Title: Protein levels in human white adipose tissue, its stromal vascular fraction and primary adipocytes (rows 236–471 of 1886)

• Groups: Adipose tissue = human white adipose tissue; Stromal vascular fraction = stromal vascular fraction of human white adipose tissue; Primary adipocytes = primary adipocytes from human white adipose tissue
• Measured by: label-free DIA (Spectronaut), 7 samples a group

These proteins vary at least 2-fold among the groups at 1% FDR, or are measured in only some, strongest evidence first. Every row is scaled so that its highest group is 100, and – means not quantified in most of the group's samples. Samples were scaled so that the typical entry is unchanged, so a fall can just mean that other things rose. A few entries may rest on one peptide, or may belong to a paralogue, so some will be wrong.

RAP1A (Ras-related protein Rap-1A): Adipose tissue = 22, Stromal vascular fraction = 18, Primary adipocytes = 100; SYNM (Synemin): Adipose tissue = 100, Stromal vascular fraction = 16, Primary adipocytes = 95; C8orf82 (UPF0598 protein C8orf82): Adipose tissue = 16, Stromal vascular fraction = 16, Primary adipocytes = 100; SLC19A3 (Thiamine transporter 2): Adipose tissue = 57, Stromal vascular fraction = 12, Primary adipocytes = 100; OPLAH (5-oxoprolinase): Adipose tissue = 56, Stromal vascular fraction = 24, Primary adipocytes = 100; DBI (Acyl-CoA-binding protein): Adipose tissue = 36, Stromal vascular fraction = 14, Primary adipocytes = 100; NQO1 (NAD(P)H dehydrogenase [quinone] 1): Adipose tissue = 100, Stromal vascular fraction = 14, Primary adipocytes = 84; DPT (Dermatopontin): Adipose tissue = 100, Stromal vascular fraction = 15, Primary adipocytes = 15; MRAS (Ras-related protein M-Ras): Adipose tissue = 74, Stromal vascular fraction = 14, Primary adipocytes = 100; KLHDC8B (Kelch domain-containing protein 8B): Adipose tissue = 100, Stromal vascular fraction = 11, Primary adipocytes = 27; STXBP1 (Syntaxin-binding protein 1): Adipose tissue = 76, Stromal vascular fraction = 22, Primary adipocytes = 100; CYBB (NADPH oxidase 2): Adipose tissue = 15, Stromal vascular fraction = 100, Primary adipocytes = –; EIF4A3 (Eukaryotic initiation factor 4A-III): Adipose tissue = 31, Stromal vascular fraction = 100, Primary adipocytes = 20; F2 (Prothrombin): Adipose tissue = 48, Stromal vascular fraction = 100, Primary adipocytes = 8; PSMB9 (Proteasome subunit beta type-9): Adipose tissue = 42, Stromal vascular fraction = 100, Primary adipocytes = 18; C19orf12 (Protein C19orf12): Adipose tissue = 40, Stromal vascular fraction = 11, Primary adipocytes = 100; EZR (Ezrin): Adipose tissue = 51, Stromal vascular fraction = 100, Primary adipocytes = 17; PHGDH (D-3-phosphoglycerate dehydrogenase): Adipose tissue = 51, Stromal vascular fraction = 10, Primary adipocytes = 100; CREG1 (Protein CREG1): Adipose tissue = 48, Stromal vascular fraction = 100, Primary adipocytes = 14; HEXA (Beta-hexosaminidase subunit alpha): Adipose tissue = 41, Stromal vascular fraction = 100, Primary adipocytes = 14; ABHD14B (Putative protein-lysine deacylase ABHD14B): Adipose tissue = 37, Stromal vascular fraction = 20, Primary adipocytes = 100; STBD1 (Starch-binding domain-containing protein 1): Adipose tissue = 72, Stromal vascular fraction = 16, Primary adipocytes = 100; CKB (Creatine kinase B-type): Adipose tissue = 37, Stromal vascular fraction = 13, Primary adipocytes = 100; PADI4 (Protein-arginine deiminase type-4): Adipose tissue = 9, Stromal vascular fraction = 100, Primary adipocytes = 4; RAB1A (Ras-related protein Rab-1A): Adipose tissue = 20, Stromal vascular fraction = 12, Primary adipocytes = 100.
IGKC (Immunoglobulin kappa constant): Adipose tissue = 100, Stromal vascular fraction = 22, Primary adipocytes = 10; A1BG (Alpha-1B-glycoprotein): Adipose tissue = 100, Stromal vascular fraction = 27, Primary adipocytes = 16; NRF1 (Nuclear respiratory factor 1): Adipose tissue = –, Stromal vascular fraction = 100, Primary adipocytes = 13; TBXAS1 (Thromboxane-A synthase): Adipose tissue = 18, Stromal vascular fraction = 100, Primary adipocytes = 15; BLM (RecQ-like DNA helicase BLM): Adipose tissue = 32, Stromal vascular fraction = 100, Primary adipocytes = 19; RSU1 (Ras suppressor protein 1): Adipose tissue = 39, Stromal vascular fraction = 21, Primary adipocytes = 100; AP2S1 (AP-2 complex subunit sigma): Adipose tissue = 44, Stromal vascular fraction = 100, Primary adipocytes = 19; REFSEQ:XP_001252647 (taurus) similar to endopin 2B): Adipose tissue = 11, Stromal vascular fraction = 100, Primary adipocytes = 13; SPTB (Spectrin beta chain, erythrocytic): Adipose tissue = 75, Stromal vascular fraction = 100, Primary adipocytes = 6; DNAJC9 (DnaJ homolog subfamily C member 9): Adipose tissue = 39, Stromal vascular fraction = 100, Primary adipocytes = 14; XRCC5 (X-ray repair cross-complementing protein 5): Adipose tissue = 46, Stromal vascular fraction = 100, Primary adipocytes = 28; GBE1 (1,4-alpha-glucan-branching enzyme): Adipose tissue = 54, Stromal vascular fraction = 23, Primary adipocytes = 100; H2BC11/H2BC17/H2BC3/… (Histone H2B type 1-J): Adipose tissue = 55, Stromal vascular fraction = 100, Primary adipocytes = 16; CAVIN3 (Caveolae-associated protein 3): Adipose tissue = 69, Stromal vascular fraction = 21, Primary adipocytes = 100; BPGM (Bisphosphoglycerate mutase): Adipose tissue = 100, Stromal vascular fraction = 62, Primary adipocytes = 6; SUN1 (SUN domain-containing protein 1): Adipose tissue = 33, Stromal vascular fraction = 100, Primary adipocytes = 22; APOB (Apolipoprotein B-100): Adipose tissue = 58, Stromal vascular fraction = 100, Primary adipocytes = 12; SUPT16H (FACT complex subunit SPT16): Adipose tissue = 49, Stromal vascular fraction = 100, Primary adipocytes = 23; NASP (Nuclear autoantigenic sperm protein): Adipose tissue = 51, Stromal vascular fraction = 100, Primary adipocytes = 20; GAR1 (H/ACA ribonucleoprotein complex subunit 1): Adipose tissue = 36, Stromal vascular fraction = 100, Primary adipocytes = 19; PRPF19 (Pre-mRNA-processing factor 19): Adipose tissue = 60, Stromal vascular fraction = 100, Primary adipocytes = 23; PLG (Plasminogen): Adipose tissue = 100, Stromal vascular fraction = 11, Primary adipocytes = –; ACACA (Acetyl-CoA carboxylase 1): Adipose tissue = 90, Stromal vascular fraction = 14, Primary adipocytes = 100; EFHD2 (EF-hand domain-containing protein D2): Adipose tissue = 53, Stromal vascular fraction = 100, Primary adipocytes = 16; RRAS2 (Ras-related protein R-Ras2): Adipose tissue = 69, Stromal vascular fraction = 23, Primary adipocytes = 100.
CYGB (Cytoglobin): Adipose tissue = 65, Stromal vascular fraction = 100, Primary adipocytes = 11; MTA2 (Metastasis-associated protein MTA2): Adipose tissue = 42, Stromal vascular fraction = 100, Primary adipocytes = 19; UBTF (Nucleolar transcription factor 1): Adipose tissue = 39, Stromal vascular fraction = 100, Primary adipocytes = 18; MECP2 (Methyl-CpG-binding protein 2): Adipose tissue = 58, Stromal vascular fraction = 100, Primary adipocytes = 16; KIAA1217 (Sickle tail protein homolog): Adipose tissue = 68, Stromal vascular fraction = 100, Primary adipocytes = 10; GSN (Gelsolin): Adipose tissue = 60, Stromal vascular fraction = 100, Primary adipocytes = 20; PBLD (Phenazine biosynthesis-like domain-containing protein): Adipose tissue = 52, Stromal vascular fraction = 18, Primary adipocytes = 100; PIP4K2B (Phosphatidylinositol 5-phosphate 4-kinase type-2 beta): Adipose tissue = 28, Stromal vascular fraction = 100, Primary adipocytes = 19; PLBD1 (Phospholipase B-like 1): Adipose tissue = 9, Stromal vascular fraction = 100, Primary adipocytes = –; GOT2 (Aspartate aminotransferase, mitochondrial): Adipose tissue = 50, Stromal vascular fraction = 100, Primary adipocytes = 22; COL1A2 (Collagen alpha-2(I) chain): Adipose tissue = 100, Stromal vascular fraction = 13, Primary adipocytes = 10; ARPC1B (Actin-related protein 2/3 complex subunit 1B): Adipose tissue = 39, Stromal vascular fraction = 100, Primary adipocytes = 17; SMAP2 (Stromal membrane-associated protein 2): Adipose tissue = 38, Stromal vascular fraction = 100, Primary adipocytes = 12; FUBP1 (Far upstream element-binding protein 1): Adipose tissue = 53, Stromal vascular fraction = 100, Primary adipocytes = 22; MT-ND1 (NADH-ubiquinone oxidoreductase chain 1): Adipose tissue = 22, Stromal vascular fraction = 29, Primary adipocytes = 100; ACIN1 (Apoptotic chromatin condensation inducer in the nucleus): Adipose tissue = 63, Stromal vascular fraction = 100, Primary adipocytes = 25; VAMP8 (Vesicle-associated membrane protein 8): Adipose tissue = 42, Stromal vascular fraction = 100, Primary adipocytes = 11; CAVIN1 (Caveolae-associated protein 1): Adipose tissue = 67, Stromal vascular fraction = 22, Primary adipocytes = 100; MTCH2 (Mitochondrial carrier homolog 2): Adipose tissue = 37, Stromal vascular fraction = 23, Primary adipocytes = 100; ANXA4 (Annexin A4): Adipose tissue = 40, Stromal vascular fraction = 100, Primary adipocytes = 22; SMC1A (Structural maintenance of chromosomes protein 1A): Adipose tissue = 52, Stromal vascular fraction = 100, Primary adipocytes = 24; FBL (rRNA 2'-O-methyltransferase fibrillarin): Adipose tissue = 39, Stromal vascular fraction = 100, Primary adipocytes = 25; APOA1 (Apolipoprotein A-I): Adipose tissue = 100, Stromal vascular fraction = 13, Primary adipocytes = 29; HINT3 (Adenosine 5'-monophosphoramidase HINT3): Adipose tissue = 53, Stromal vascular fraction = 25, Primary adipocytes = 100; PNN (Pinin): Adipose tissue = 57, Stromal vascular fraction = 100, Primary adipocytes = 24.
SLC2A1 (Solute carrier family 2, facilitated glucose transporter member 1): Adipose tissue = 27, Stromal vascular fraction = 100, Primary adipocytes = 6; SEC22B (Vesicle-trafficking protein SEC22b): Adipose tissue = 79, Stromal vascular fraction = 27, Primary adipocytes = 100; MCM5 (DNA replication licensing factor MCM5): Adipose tissue = 100, Stromal vascular fraction = 6, Primary adipocytes = –; HPCAL1 (Hippocalcin-like protein 1): Adipose tissue = 94, Stromal vascular fraction = 100, Primary adipocytes = 20; H2AX (Histone H2AX): Adipose tissue = 24, Stromal vascular fraction = 100, Primary adipocytes = 8; HK2 (Isoform of P52789, Hexokinase): Adipose tissue = 50, Stromal vascular fraction = 18, Primary adipocytes = 100; PALS2 (Protein PALS2): Adipose tissue = 58, Stromal vascular fraction = 20, Primary adipocytes = 100; AKR1B1 (Aldo-keto reductase family 1 member B1): Adipose tissue = 44, Stromal vascular fraction = 100, Primary adipocytes = 25; ACAD11 (Acyl-CoA dehydrogenase family member 11): Adipose tissue = 70, Stromal vascular fraction = 23, Primary adipocytes = 100; DCLK1 (Serine/threonine-protein kinase DCLK1): Adipose tissue = 22, Stromal vascular fraction = 100, Primary adipocytes = 14; MYH11 (Myosin-11): Adipose tissue = 45, Stromal vascular fraction = 100, Primary adipocytes = 17; B2M (Beta-2-microglobulin): Adipose tissue = 57, Stromal vascular fraction = 100, Primary adipocytes = 22; PUF60 (Poly(U)-binding-splicing factor PUF60): Adipose tissue = 60, Stromal vascular fraction = 100, Primary adipocytes = 21; HBG1 (Hemoglobin subunit gamma-1): Adipose tissue = 100, Stromal vascular fraction = 54, Primary adipocytes = 4; WASF2 (Actin-binding protein WASF2): Adipose tissue = 59, Stromal vascular fraction = 100, Primary adipocytes = 22; ALDH9A1 (4-trimethylaminobutyraldehyde dehydrogenase): Adipose tissue = 70, Stromal vascular fraction = 31, Primary adipocytes = 100; ANP32A (Acidic leucine-rich nuclear phosphoprotein 32 family member A): Adipose tissue = 56, Stromal vascular fraction = 100, Primary adipocytes = 20; FOCAD (Focadhesin): Adipose tissue = 100, Stromal vascular fraction = 3, Primary adipocytes = 2; COL6A1 (Collagen alpha-1(VI) chain): Adipose tissue = 100, Stromal vascular fraction = 77, Primary adipocytes = 18; ITIH4 (Inter-alpha-trypsin inhibitor heavy chain H4): Adipose tissue = 100, Stromal vascular fraction = 11, Primary adipocytes = 30; RAP2C (Ras-related protein Rap-2c): Adipose tissue = 24, Stromal vascular fraction = 15, Primary adipocytes = 100; U2AF1 (Splicing factor U2AF 35 kDa subunit): Adipose tissue = 53, Stromal vascular fraction = 100, Primary adipocytes = 22; PTMS (Parathymosin): Adipose tissue = 61, Stromal vascular fraction = 100, Primary adipocytes = 17; TRARG1 (Trafficking regulator of GLUT4 1): Adipose tissue = 91, Stromal vascular fraction = 22, Primary adipocytes = 100; MMP24OS (Protein MMP24OS): Adipose tissue = 93, Stromal vascular fraction = 21, Primary adipocytes = 100.
GSTM2 (Glutathione S-transferase Mu 2): Adipose tissue = 45, Stromal vascular fraction = 19, Primary adipocytes = 100; TAP1 (Antigen peptide transporter 1): Adipose tissue = 57, Stromal vascular fraction = 100, Primary adipocytes = 21; CAV2 (Caveolin-2): Adipose tissue = 31, Stromal vascular fraction = 15, Primary adipocytes = 100; COL12A1 (Collagen alpha-1(XII) chain): Adipose tissue = 100, Stromal vascular fraction = 47, Primary adipocytes = 13; ZYX (Zyxin): Adipose tissue = 94, Stromal vascular fraction = 100, Primary adipocytes = 14; PRKACA (cAMP-dependent protein kinase catalytic subunit alpha): Adipose tissue = 48, Stromal vascular fraction = 25, Primary adipocytes = 100; TAGLN2 (Transgelin-2): Adipose tissue = 75, Stromal vascular fraction = 100, Primary adipocytes = 23; HSD17B13 (17-beta-hydroxysteroid dehydrogenase 13): Adipose tissue = 54, Stromal vascular fraction = 100, Primary adipocytes = 11; UBAC2 (Ubiquitin-associated domain-containing protein 2): Adipose tissue = 7, Stromal vascular fraction = 100, Primary adipocytes = 5; CDIPT (CDP-diacylglycerol--inositol 3-phosphatidyltransferase): Adipose tissue = 25, Stromal vascular fraction = 50, Primary adipocytes = 100; CTNNB1 (Catenin beta-1): Adipose tissue = 61, Stromal vascular fraction = 100, Primary adipocytes = 21; HLA-A (HLA class I histocompatibility antigen, A alpha chain): Adipose tissue = 40, Stromal vascular fraction = 100, Primary adipocytes = 18; SIPA1 (Signal-induced proliferation-associated protein 1): Adipose tissue = 62, Stromal vascular fraction = 100, Primary adipocytes = 24; TUBB6 (Tubulin beta-6 chain): Adipose tissue = 82, Stromal vascular fraction = 27, Primary adipocytes = 100; CNIH4 (Protein cornichon homolog 4): Adipose tissue = 18, Stromal vascular fraction = 16, Primary adipocytes = 100; RRAS (Ras-related protein R-Ras): Adipose tissue = 75, Stromal vascular fraction = 24, Primary adipocytes = 100; MAGOH/MAGOHB (Protein mago nashi homolog): Adipose tissue = 31, Stromal vascular fraction = 100, Primary adipocytes = 22; ALDOA (Fructose-bisphosphate aldolase A): Adipose tissue = 63, Stromal vascular fraction = 30, Primary adipocytes = 100; APOH (Beta-2-glycoprotein 1): Adipose tissue = 98, Stromal vascular fraction = 100, Primary adipocytes = 19; RAD23B (UV excision repair protein RAD23 homolog B): Adipose tissue = 47, Stromal vascular fraction = 25, Primary adipocytes = 100; LDAH (Lipid droplet-associated hydrolase): Adipose tissue = 45, Stromal vascular fraction = 18, Primary adipocytes = 100; YAP1 (Transcriptional coactivator YAP1): Adipose tissue = 84, Stromal vascular fraction = 25, Primary adipocytes = 100; RAB2A (Ras-related protein Rab-2A): Adipose tissue = 47, Stromal vascular fraction = 30, Primary adipocytes = 100; DEK (Protein DEK): Adipose tissue = 28, Stromal vascular fraction = 100, Primary adipocytes = 17; SERPINE2 (Glia-derived nexin): Adipose tissue = 100, Stromal vascular fraction = 4, Primary adipocytes = –.
MCAM (Cell surface glycoprotein MUC18): Adipose tissue = 83, Stromal vascular fraction = 25, Primary adipocytes = 100; PC (Pyruvate carboxylase, mitochondrial): Adipose tissue = 59, Stromal vascular fraction = 24, Primary adipocytes = 100; ARPC5 (Actin-related protein 2/3 complex subunit 5): Adipose tissue = 47, Stromal vascular fraction = 100, Primary adipocytes = 26; TOM1L2 (TOM1-like protein 2): Adipose tissue = 82, Stromal vascular fraction = 27, Primary adipocytes = 100; TM9SF2 (Transmembrane 9 superfamily member 2): Adipose tissue = 45, Stromal vascular fraction = 100, Primary adipocytes = 21; ACOT1 (Acyl-coenzyme A thioesterase 1): Adipose tissue = 58, Stromal vascular fraction = 25, Primary adipocytes = 100; SGCG (Gamma-sarcoglycan): Adipose tissue = 91, Stromal vascular fraction = 22, Primary adipocytes = 100; GCA (Grancalcin): Adipose tissue = 23, Stromal vascular fraction = 100, Primary adipocytes = 12; GIMAP1-GIMAP5 (GIMAP1-GIMAP5 readthrough, GIMAP1-GIMAP5 readthrough): Adipose tissue = 27, Stromal vascular fraction = 100, Primary adipocytes = –; CS (Citrate synthase, mitochondrial): Adipose tissue = 39, Stromal vascular fraction = 25, Primary adipocytes = 100; MCM3 (DNA replication licensing factor MCM3): Adipose tissue = 100, Stromal vascular fraction = 37, Primary adipocytes = 9; MAP7D1 (MAP7 domain-containing protein 1): Adipose tissue = 100, Stromal vascular fraction = 22, Primary adipocytes = 72; HEBP2 (Heme-binding protein 2): Adipose tissue = 100, Stromal vascular fraction = 21, Primary adipocytes = 100; PPA1 (Inorganic pyrophosphatase): Adipose tissue = 86, Stromal vascular fraction = 29, Primary adipocytes = 100; PGM2 (Phosphopentomutase): Adipose tissue = 62, Stromal vascular fraction = 100, Primary adipocytes = 22; SF3B3 (Splicing factor 3B subunit 3): Adipose tissue = 51, Stromal vascular fraction = 100, Primary adipocytes = 30; LMNA (Prelamin-A/C): Adipose tissue = 62, Stromal vascular fraction = 100, Primary adipocytes = 25; CBFB (Core-binding factor subunit beta): Adipose tissue = 28, Stromal vascular fraction = 100, Primary adipocytes = 18; GPX3 (Glutathione peroxidase 3): Adipose tissue = 100, Stromal vascular fraction = 19, Primary adipocytes = –; ALDH2 (Aldehyde dehydrogenase, mitochondrial): Adipose tissue = 54, Stromal vascular fraction = 24, Primary adipocytes = 100; STUB1 (E3 ubiquitin-protein ligase CHIP): Adipose tissue = 76, Stromal vascular fraction = 32, Primary adipocytes = 100; LIN7A (Protein lin-7 homolog A): Adipose tissue = 93, Stromal vascular fraction = 24, Primary adipocytes = 100; COMMD2 (COMM domain-containing protein 2): Adipose tissue = 20, Stromal vascular fraction = 36, Primary adipocytes = 100; PTPN9 (Tyrosine-protein phosphatase non-receptor type 9): Adipose tissue = 45, Stromal vascular fraction = 100, Primary adipocytes = 20; NUMA1 (Nuclear mitotic apparatus protein 1): Adipose tissue = 53, Stromal vascular fraction = 100, Primary adipocytes = 25.
HPX (Hemopexin): Adipose tissue = 100, Stromal vascular fraction = 22, Primary adipocytes = 17; SERPINF2 (Alpha-2-antiplasmin): Adipose tissue = 8, Stromal vascular fraction = 100, Primary adipocytes = –; DHRS3 (Short-chain dehydrogenase/reductase 3): Adipose tissue = 46, Stromal vascular fraction = 19, Primary adipocytes = 100; SUMO3 (Small ubiquitin-related modifier 3): Adipose tissue = 57, Stromal vascular fraction = 100, Primary adipocytes = 22; HYI (Putative hydroxypyruvate isomerase): Adipose tissue = 61, Stromal vascular fraction = 21, Primary adipocytes = 100; SUN2 (SUN domain-containing protein 2): Adipose tissue = 33, Stromal vascular fraction = 100, Primary adipocytes = 24; ADD1 (Alpha-adducin): Adipose tissue = 51, Stromal vascular fraction = 100, Primary adipocytes = 17; LEMD2 (LEM domain-containing protein 2): Adipose tissue = 51, Stromal vascular fraction = 100, Primary adipocytes = 26; FERMT3 (Fermitin family homolog 3): Adipose tissue = 69, Stromal vascular fraction = 100, Primary adipocytes = 9; U2SURP (U2 snRNP-associated SURP motif-containing protein): Adipose tissue = 49, Stromal vascular fraction = 100, Primary adipocytes = 25; CALD1 (Caldesmon): Adipose tissue = 100, Stromal vascular fraction = 70, Primary adipocytes = 19; FTL (Ferritin light chain): Adipose tissue = 67, Stromal vascular fraction = 20, Primary adipocytes = 100; ESYT1 (Extended synaptotagmin-1): Adipose tissue = 73, Stromal vascular fraction = 29, Primary adipocytes = 100; FERMT2 (Fermitin family homolog 2): Adipose tissue = 69, Stromal vascular fraction = 27, Primary adipocytes = 100; NCEH1 (Neutral cholesterol ester hydrolase 1): Adipose tissue = 22, Stromal vascular fraction = 100, Primary adipocytes = 15; DHRS11 (Dehydrogenase/reductase SDR family member 11): Adipose tissue = 69, Stromal vascular fraction = 18, Primary adipocytes = 100; CTSC (Dipeptidyl peptidase 1): Adipose tissue = 38, Stromal vascular fraction = 100, Primary adipocytes = 22; BUB3 (Mitotic checkpoint protein BUB3): Adipose tissue = 41, Stromal vascular fraction = 100, Primary adipocytes = 22; RETSAT (All-trans-retinol 13,14-reductase): Adipose tissue = 61, Stromal vascular fraction = 20, Primary adipocytes = 100; TRIM28 (Transcription intermediary factor 1-beta): Adipose tissue = 56, Stromal vascular fraction = 100, Primary adipocytes = 26; CREBZF (CREB/ATF bZIP transcription factor): Adipose tissue = 55, Stromal vascular fraction = 11, Primary adipocytes = 100; FAM114A1 (Protein NOXP20): Adipose tissue = 56, Stromal vascular fraction = 30, Primary adipocytes = 100; PLCG2 (1-phosphatidylinositol 4,5-bisphosphate phosphodiesterase gamma-2): Adipose tissue = 35, Stromal vascular fraction = 100, Primary adipocytes = 14; SRSF3 (Serine/arginine-rich splicing factor 3): Adipose tissue = 36, Stromal vascular fraction = 100, Primary adipocytes = 24; AKT2 (RAC-beta serine/threonine-protein kinase): Adipose tissue = 48, Stromal vascular fraction = 22, Primary adipocytes = 100.
ORM2 (Alpha-1-acid glycoprotein 2): Adipose tissue = 100, Stromal vascular fraction = 15, Primary adipocytes = 12; NPC2 (NPC intracellular cholesterol transporter 2): Adipose tissue = 55, Stromal vascular fraction = 100, Primary adipocytes = 23; IGHM (Immunoglobulin heavy constant mu): Adipose tissue = 100, Stromal vascular fraction = 17, Primary adipocytes = –; CKAP4 (Cytoskeleton-associated protein 4): Adipose tissue = 46, Stromal vascular fraction = 100, Primary adipocytes = 25; PEX19 (Peroxisomal biogenesis factor 19): Adipose tissue = 82, Stromal vascular fraction = 16, Primary adipocytes = 100; PPM1F (Protein phosphatase 1F): Adipose tissue = 78, Stromal vascular fraction = 100, Primary adipocytes = 26; SRSF1 (Serine/arginine-rich splicing factor 1): Adipose tissue = 56, Stromal vascular fraction = 100, Primary adipocytes = 30; SLC25A10 (Mitochondrial dicarboxylate carrier): Adipose tissue = 55, Stromal vascular fraction = 28, Primary adipocytes = 100; SORT1 (Sortilin): Adipose tissue = 45, Stromal vascular fraction = 24, Primary adipocytes = 100; SEPTIN9 (Septin-9): Adipose tissue = 65, Stromal vascular fraction = 100, Primary adipocytes = 24; ARRB2 (Beta-arrestin-2): Adipose tissue = 17, Stromal vascular fraction = 100, Primary adipocytes = –; TIMP3 (Metalloproteinase inhibitor 3): Adipose tissue = 44, Stromal vascular fraction = 100, Primary adipocytes = 17; PDLIM2 (PDZ and LIM domain protein 2): Adipose tissue = 81, Stromal vascular fraction = 100, Primary adipocytes = 21; HSD17B11 (Estradiol 17-beta-dehydrogenase 11): Adipose tissue = 33, Stromal vascular fraction = 100, Primary adipocytes = 21; ABRACL (Costars family protein ABRACL): Adipose tissue = 60, Stromal vascular fraction = 100, Primary adipocytes = 19; TOR1AIP1 (Torsin-1A-interacting protein 1): Adipose tissue = 50, Stromal vascular fraction = 100, Primary adipocytes = 24; BPI (Bactericidal permeability-increasing protein): Adipose tissue = 10, Stromal vascular fraction = 100, Primary adipocytes = –; EML1 (Echinoderm microtubule-associated protein-like 1): Adipose tissue = 60, Stromal vascular fraction = 100, Primary adipocytes = 20; DDX5 (Probable ATP-dependent RNA helicase DDX5): Adipose tissue = 38, Stromal vascular fraction = 100, Primary adipocytes = 29; FLII (Protein flightless-1 homolog): Adipose tissue = 54, Stromal vascular fraction = 100, Primary adipocytes = 30; PEX14 (Peroxisomal membrane protein PEX14): Adipose tissue = 84, Stromal vascular fraction = 26, Primary adipocytes = 100; PGM5 (Phosphoglucomutase-like protein 5): Adipose tissue = 52, Stromal vascular fraction = 100, Primary adipocytes = 23; TOM1 (Target of Myb1 membrane trafficking protein): Adipose tissue = 69, Stromal vascular fraction = 34, Primary adipocytes = 100; TAF12 (Transcription initiation factor TFIID subunit 12): Adipose tissue = 100, Stromal vascular fraction = 13, Primary adipocytes = –; PALM (Paralemmin-1): Adipose tissue = 83, Stromal vascular fraction = 26, Primary adipocytes = 100.
CLU (Clusterin): Adipose tissue = 100, Stromal vascular fraction = 26, Primary adipocytes = 22; VWF (von Willebrand factor): Adipose tissue = 100, Stromal vascular fraction = 80, Primary adipocytes = 16; SMARCC2 (SWI/SNF complex subunit SMARCC2): Adipose tissue = 54, Stromal vascular fraction = 100, Primary adipocytes = 27; CSPG4 (Chondroitin sulfate proteoglycan 4): Adipose tissue = 100, Stromal vascular fraction = 28, Primary adipocytes = 60; NDUFB5 (NADH dehydrogenase [ubiquinone] 1 beta subcomplex subunit 5, mitochondrial): Adipose tissue = 25, Stromal vascular fraction = 26, Primary adipocytes = 100; UBE2I (SUMO-conjugating enzyme UBC9): Adipose tissue = 44, Stromal vascular fraction = 100, Primary adipocytes = 23; LGALS3BP (Galectin-3-binding protein): Adipose tissue = 49, Stromal vascular fraction = 100, Primary adipocytes = 27; FHL1 (Four and a half LIM domains protein 1): Adipose tissue = 53, Stromal vascular fraction = 17, Primary adipocytes = 100; APOM (Apolipoprotein M): Adipose tissue = 44, Stromal vascular fraction = 100, Primary adipocytes = 18; CLMN (Calmin): Adipose tissue = 77, Stromal vascular fraction = 18, Primary adipocytes = 100; HP (Haptoglobin): Adipose tissue = 100, Stromal vascular fraction = 62, Primary adipocytes = 10; TCIRG1 (V-type proton ATPase 116 kDa subunit a 3): Adipose tissue = 29, Stromal vascular fraction = 100, Primary adipocytes = 19; MFAP4 (Microfibril-associated glycoprotein 4): Adipose tissue = 100, Stromal vascular fraction = 22, Primary adipocytes = 22; INTS3 (Integrator complex subunit 3): Adipose tissue = 9, Stromal vascular fraction = 17, Primary adipocytes = 100; AACS (Acetoacetyl-CoA synthetase): Adipose tissue = 4, Stromal vascular fraction = 100, Primary adipocytes = 7; NIT2 (Omega-amidase NIT2): Adipose tissue = 48, Stromal vascular fraction = 28, Primary adipocytes = 100; PTPN11 (Tyrosine-protein phosphatase non-receptor type 11): Adipose tissue = 68, Stromal vascular fraction = 32, Primary adipocytes = 100; GGH (Gamma-glutamyl hydrolase): Adipose tissue = 39, Stromal vascular fraction = 100, Primary adipocytes = 21; PSPC1 (Paraspeckle component 1): Adipose tissue = 40, Stromal vascular fraction = 100, Primary adipocytes = 25; UAP1 (UDP-N-acetylhexosamine pyrophosphorylase): Adipose tissue = 47, Stromal vascular fraction = 25, Primary adipocytes = 100; ABCD2 (ATP-binding cassette sub-family D member 2): Adipose tissue = 73, Stromal vascular fraction = 25, Primary adipocytes = 100; HNRNPA1 (Heterogeneous nuclear ribonucleoprotein A1): Adipose tissue = 47, Stromal vascular fraction = 100, Primary adipocytes = 24; GFPT1 (Glutamine--fructose-6-phosphate aminotransferase [isomerizing] 1): Adipose tissue = 59, Stromal vascular fraction = 29, Primary adipocytes = 100; MTARC1 (Mitochondrial amidoxime-reducing component 1): Adipose tissue = 61, Stromal vascular fraction = 16, Primary adipocytes = 100; SURF4 (Surfeit locus protein 4): Adipose tissue = 35, Stromal vascular fraction = 29, Primary adipocytes = 100.
PDHX (Pyruvate dehydrogenase protein X component, mitochondrial): Adipose tissue = 61, Stromal vascular fraction = 29, Primary adipocytes = 100; MYL12A (Myosin regulatory light chain 12A): Adipose tissue = 78, Stromal vascular fraction = 100, Primary adipocytes = 29; DNAJC10 (DnaJ homolog subfamily C member 10): Adipose tissue = 47, Stromal vascular fraction = 100, Primary adipocytes = 25; MAOA (Amine oxidase [flavin-containing] A): Adipose tissue = 59, Stromal vascular fraction = 29, Primary adipocytes = 100; COL6A2 (Collagen alpha-2(VI) chain): Adipose tissue = 100, Stromal vascular fraction = 84, Primary adipocytes = 20; LIMS1 (LIM and senescent cell antigen-like-containing domain protein 1): Adipose tissue = 51, Stromal vascular fraction = 28, Primary adipocytes = 100; HNRNPH1 (Heterogeneous nuclear ribonucleoprotein H): Adipose tissue = 61, Stromal vascular fraction = 100, Primary adipocytes = 33; MAN2B1 (Lysosomal alpha-mannosidase): Adipose tissue = 43, Stromal vascular fraction = 100, Primary adipocytes = 22; SUPT5H (Transcription elongation factor SPT5): Adipose tissue = 49, Stromal vascular fraction = 100, Primary adipocytes = 26; PRPF8 (Pre-mRNA-processing-splicing factor 8): Adipose tissue = 49, Stromal vascular fraction = 100, Primary adipocytes = 34; COLGALT1 (Procollagen galactosyltransferase 1): Adipose tissue = 38, Stromal vascular fraction = 100, Primary adipocytes = 28.